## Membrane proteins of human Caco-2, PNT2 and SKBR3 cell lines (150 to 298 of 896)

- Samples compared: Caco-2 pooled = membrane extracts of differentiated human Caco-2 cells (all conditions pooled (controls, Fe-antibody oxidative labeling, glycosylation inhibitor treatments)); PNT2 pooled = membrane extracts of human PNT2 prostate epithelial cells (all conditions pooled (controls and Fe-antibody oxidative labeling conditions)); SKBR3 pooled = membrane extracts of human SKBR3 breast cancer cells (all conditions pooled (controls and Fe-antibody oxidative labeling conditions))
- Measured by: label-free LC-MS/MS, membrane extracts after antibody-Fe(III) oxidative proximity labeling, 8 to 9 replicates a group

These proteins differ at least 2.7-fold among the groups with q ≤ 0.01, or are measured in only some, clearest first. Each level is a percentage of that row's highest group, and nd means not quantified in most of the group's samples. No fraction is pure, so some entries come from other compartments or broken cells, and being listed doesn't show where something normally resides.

gene	accession	protein_name	Caco-2 pooled	PNT2 pooled	SKBR3 pooled
TMEM38B	Q9NVV0	Trimeric intracellular cation channel type B	100	11	24
GNAI2	P04899	Guanine nucleotide-binding protein G(i) subunit alpha-2	56	100	15
COMTD1	Q86VU5	Catechol O-methyltransferase domain-containing protein 1	85	12	100
HSPA1A/HSPA1B	P0DMV8	Heat shock 70 kDa protein 1A	100	41	16
YWHAG	P61981	14-3-3 protein gamma	100	12	36
CTSD	P07339	Cathepsin D	16	13	100
CTNND1	O60716	Catenin delta-1	100	44	25
MTARC2	Q969Z3	Mitochondrial amidoxime reducing component 2	100	14	nd
DHCR7	Q9UBM7	7-dehydrocholesterol reductase	41	100	18
SND1	Q7KZF4	Staphylococcal nuclease domain-containing protein 1	20	29	100
NPLOC4	Q8TAT6	Nuclear protein localization protein 4 homolog	8	72	100
MYORG	Q6NSJ0	Myogenesis-regulating glycosidase	100	14	30
CUL1	Q13616	Cullin-1	9	100	90
BAZ1B	Q9UIG0	Tyrosine-protein kinase BAZ1B	nd	10	100
CCT2	P78371	T-complex protein 1 subunit beta	18	81	100
CNNM3	Q8NE01	Metal transporter CNNM3	100	33	11
EIF4G1	Q04637	Eukaryotic translation initiation factor 4 gamma 1	17	57	100
SLC25A13	Q9UJS0	Electrogenic aspartate/glutamate antiporter SLC25A13, mitochondrial	100	26	74
DERL1	Q9BUN8	Derlin-1	15	36	100
TMEM120A	Q9BXJ8	Transmembrane protein 120A	100	11	15
CEMIP2	Q9UHN6	Cell surface hyaluronidase CEMIP2	12	100	nd
SORT1	Q99523	Sortilin	11	30	100
GLG1	Q92896	Golgi apparatus protein 1	100	17	25
ALG12	Q9BV10	Dol-P-Man:Man(7)GlcNAc(2)-PP-Dol alpha-1,6-mannosyltransferase	100	40	15
MGST3	O14880	Glutathione S-transferase 3, mitochondrial	100	28	23
MCM5	P33992	DNA replication licensing factor MCM5	11	100	33
DLD	P09622	Dihydrolipoyl dehydrogenase, mitochondrial	100	10	71
FNDC3B	Q53EP0	Fibronectin type III domain-containing protein 3B	12	100	nd
NIPSNAP1	Q9BPW8	Protein NipSnap homolog 1	100	nd	11
ATP11A	P98196	Phospholipid-transporting ATPase IH	100	17	nd
ETF1	P62495	Eukaryotic peptide chain release factor subunit 1	14	100	58
PHB1	P35232	Prohibitin 1	85	100	23
EIF2S3/EIF2S3B	P41091	Eukaryotic translation initiation factor 2 subunit 3	16	100	98
ACBD5	Q5T8D3	Acyl-CoA-binding domain-containing protein 5	100	22	27
SMCHD1	A6NHR9	Structural maintenance of chromosomes flexible hinge domain-containing protein 1	17	100	16
DDX39A	O00148	ATP-dependent RNA helicase DDX39A	10	100	58
CXADR	P78310	Coxsackievirus and adenovirus receptor	100	16	nd
OCIAD1	Q9NX40	OCIA domain-containing protein 1	100	45	17
TPP2	P29144	Tripeptidyl-peptidase 2	11	33	100
NDUFS1	P28331	NADH-ubiquinone oxidoreductase 75 kDa subunit, mitochondrial	42	9	100
EIF2S1	P05198	Eukaryotic translation initiation factor 2 subunit 1	18	100	81
BZW1	Q7L1Q6	eIF5-mimic protein 2	94	100	11
TGOLN2	O43493	Trans-Golgi network integral membrane protein 2	100	18	41
FLNB	O75369	Filamin-B	53	100	25
BASP1	P80723	Brain acid soluble protein 1	100	17	31
DDX5	P17844	Probable ATP-dependent RNA helicase DDX5	23	97	100
IARS2	Q9NSE4	Isoleucine--tRNA ligase, mitochondrial	100	14	32
VPS45	Q9NRW7	Vacuolar protein sorting-associated protein 45	21	31	100
ASPH	Q12797	Aspartyl/asparaginyl beta-hydroxylase	95	100	27
DDX18	Q9NVP1	ATP-dependent RNA helicase DDX18	15	100	49
SLC19A3	Q9BZV2	Thiamine transporter 2	100	12	nd
EEF1D	P29692	Elongation factor 1-delta	11	100	89
GLDC	P23378	Glycine dehydrogenase (decarboxylating), mitochondrial	100	nd	10
S100A16	Q96FQ6	Protein S100-A16	90	17	100
RMDN3	Q96TC7	Regulator of microtubule dynamics protein 3	100	26	17
CKAP4	Q07065	Cytoskeleton-associated protein 4	100	26	64
EPHA2	P29317	Ephrin type-A receptor 2	19	100	nd
CD55	P08174	Complement decay-accelerating factor	100	12	nd
SBDS	Q9Y3A5	Ribosome maturation protein SBDS	25	11	100
ERLIN2	O94905	Erlin-2	100	24	18
SIGMAR1	Q99720	Sigma non-opioid intracellular receptor 1	100	73	10
NCEH1	Q6PIU2	Neutral cholesterol ester hydrolase 1	27	100	42
NOP2	P46087	28S rRNA (cytosine(4447)-C(5))-methyltransferase	15	100	86
MVP	Q14764	Major vault protein	10	63	100
CASK	O14936	Peripheral plasma membrane protein CASK	100	nd	9
SLC27A3	Q5K4L6	Long-chain fatty acid transport protein 3	47	19	100
PDHB	P11177	Pyruvate dehydrogenase E1 component subunit beta, mitochondrial	100	20	46
VCP	P55072	Transitional endoplasmic reticulum ATPase	18	35	100
U2SURP	O15042	U2 snRNP-associated SURP motif-containing protein	16	100	47
RPS19	P39019	Small ribosomal subunit protein eS19	23	76	100
EPCAM	P16422	Epithelial cell adhesion molecule	100	33	26
SLC46A1	Q96NT5	Proton-coupled folate transporter	100	12	nd
MFGE8	Q08431	Lactadherin	100	13	nd
YWHAE	P62258	14-3-3 protein epsilon	100	32	13
PRKCD	Q05655	Protein kinase C delta type	52	13	100
TMEM97	Q5BJF2	Sigma intracellular receptor 2	100	29	13
PRPF19	Q9UMS4	Pre-mRNA-processing factor 19	19	100	52
PRPF8	Q6P2Q9	Pre-mRNA-processing-splicing factor 8	18	100	80
DHRS1	Q96LJ7	Dehydrogenase/reductase SDR family member 1	15	100	67
ATP5F1B	P06576	ATP synthase F(1) complex subunit beta, mitochondrial	100	25	59
ANXA4	P09525	Annexin A4	100	nd	29
SRC	P12931	Proto-oncogene tyrosine-protein kinase Src	100	12	15
MARCKS	P29966	Myristoylated alanine-rich C-kinase substrate	100	33	20
SMARCA5	O60264	SWI/SNF-related matrix-associated actin-dependent regulator of chromatin subfamily A member 5	19	74	100
ADA	P00813	Adenosine deaminase	100	nd	9
ELOVL5	Q9NYP7	Very long chain fatty acid elongase 5	12	100	17
FAM120A	Q9NZB2	Constitutive coactivator of PPAR-gamma-like protein 1	9	27	100
CANT1	Q8WVQ1	Soluble calcium-activated nucleotidase 1	19	24	100
CDH3	P22223	Cadherin-3	17	100	nd
SFPQ	P23246	Splicing factor, proline- and glutamine-rich	21	100	84
SUCLG2	Q96I99	Succinate--CoA ligase [GDP-forming] subunit beta, mitochondrial	100	nd	21
SLC26A6	Q9BXS9	Solute carrier family 26 member 6	100	18	17
GNL3	Q9BVP2	Guanine nucleotide-binding protein-like 3	20	100	64
TOR1AIP1	Q5JTV8	Torsin-1A-interacting protein 1	25	100	64
AGPAT2	O15120	1-acyl-sn-glycerol-3-phosphate acyltransferase beta	100	16	nd
SLC30A1	Q9Y6M5	Proton-coupled zinc antiporter SLC30A1	100	89	22
PABPC1	P11940	Polyadenylate-binding protein 1	21	85	100
TM9SF3	Q9HD45	Transmembrane 9 superfamily member 3	100	36	27
SNRNP200	O75643	U5 small nuclear ribonucleoprotein 200 kDa helicase	18	100	60
STARD3	Q14849	StAR-related lipid transfer protein 3	nd	9	100
CFL1	P23528	Cofilin-1	100	22	21
ACAA2	P42765	3-ketoacyl-CoA thiolase, mitochondrial	100	nd	9
EZR	P15311	Ezrin	100	29	22
CALM1	P62158	Calmodulin	100	25	19
SCARB1	Q8WTV0	Scavenger receptor class B member 1	100	28	22
SLC4A2	P04920	Anion exchange protein 2	21	100	85
PDS5B	Q9NTI5	Sister chromatid cohesion protein PDS5 homolog B	13	67	100
TBL2	Q9Y4P3	Transducin beta-like protein 2	90	31	100
NPTN	Q9Y639	Neuroplastin	100	42	20
APOOL	Q6UXV4	MICOS complex subunit MIC27	100	18	67
CNNM4	Q6P4Q7	Metal transporter CNNM4	100	21	27
DDX1	Q92499	ATP-dependent RNA helicase DDX1	20	81	100
AHNAK	Q09666	Neuroblast differentiation-associated protein AHNAK	78	30	100
ALDH7A1	P49419	Alpha-aminoadipic semialdehyde dehydrogenase	100	15	nd
EPRS1	P07814	Bifunctional glutamate/proline--tRNA ligase	20	46	100
ACTN4	O43707	Alpha-actinin-4	100	30	15
FH	P07954	Fumarate hydratase, mitochondrial	100	12	10
ANPEP	P15144	Aminopeptidase N	22	100	nd
MAN2A1	Q16706	Alpha-mannosidase 2	100	36	27
SLC50A1	Q9BRV3	Sugar transporter SWEET1	100	14	35
SLC4A7	Q9Y6M7	Sodium bicarbonate cotransporter 3	20	100	30
SLC39A14	Q15043	Metal cation symporter ZIP14	100	17	22
HSD17B4	P51659	Peroxisomal multifunctional enzyme type 2	100	77	26
EMC3	Q9P0I2	ER membrane protein complex subunit 3	48	100	19
LGALS3	P17931	Galectin-3	100	19	nd
ANXA11	P50995	Annexin A11	83	20	100
GALNT7	Q86SF2	N-acetylgalactosaminyltransferase 7	22	100	68
HYOU1	Q9Y4L1	Hypoxia up-regulated protein 1	100	24	92
SUPT16H	Q9Y5B9	FACT complex subunit SPT16	18	62	100
PRDX6	P30041	Peroxiredoxin-6	100	13	nd
LONP1	P36776	Lon protease homolog, mitochondrial	100	21	32
CAT	P04040	Catalase	20	20	100
RPS3	P23396	Small ribosomal subunit protein uS3	30	70	100
DDX3X	O00571	ATP-dependent RNA helicase DDX3X	31	100	100
FDXR	P22570	NADPH:adrenodoxin oxidoreductase, mitochondrial	100	14	36
SUCLA2	Q9P2R7	Succinate--CoA ligase [ADP-forming] subunit beta, mitochondrial	100	11	10
DHX9	Q08211	ATP-dependent RNA helicase A	27	100	95
QPCTL	Q9NXS2	Glutaminyl-peptide cyclotransferase-like protein	100	55	13
IVD	P26440	Isovaleryl-CoA dehydrogenase, mitochondrial	100	15	55
MSH2	P43246	DNA mismatch repair protein Msh2	16	100	71
MSH6	P52701	DNA mismatch repair protein Msh6	19	73	100
HNRNPC	P07910	Heterogeneous nuclear ribonucleoproteins C1/C2	32	100	76
GLS	O94925	Glutaminase kidney isoform, mitochondrial	100	15	nd
DARS1	P14868	Aspartate--tRNA ligase, cytoplasmic	22	67	100
SLC25A24	Q6NUK1	Mitochondrial adenyl nucleotide antiporter SLC25A24	100	58	29
LAD1	O00515	Ladinin-1	35	13	100
DSP	P15924	Desmoplakin	100	48	34
ABCB10	Q9NRK6	ATP-binding cassette sub-family B member 10, mitochondrial	100	12	57
RALB	P11234	Ras-related protein Ral-B	100	11	27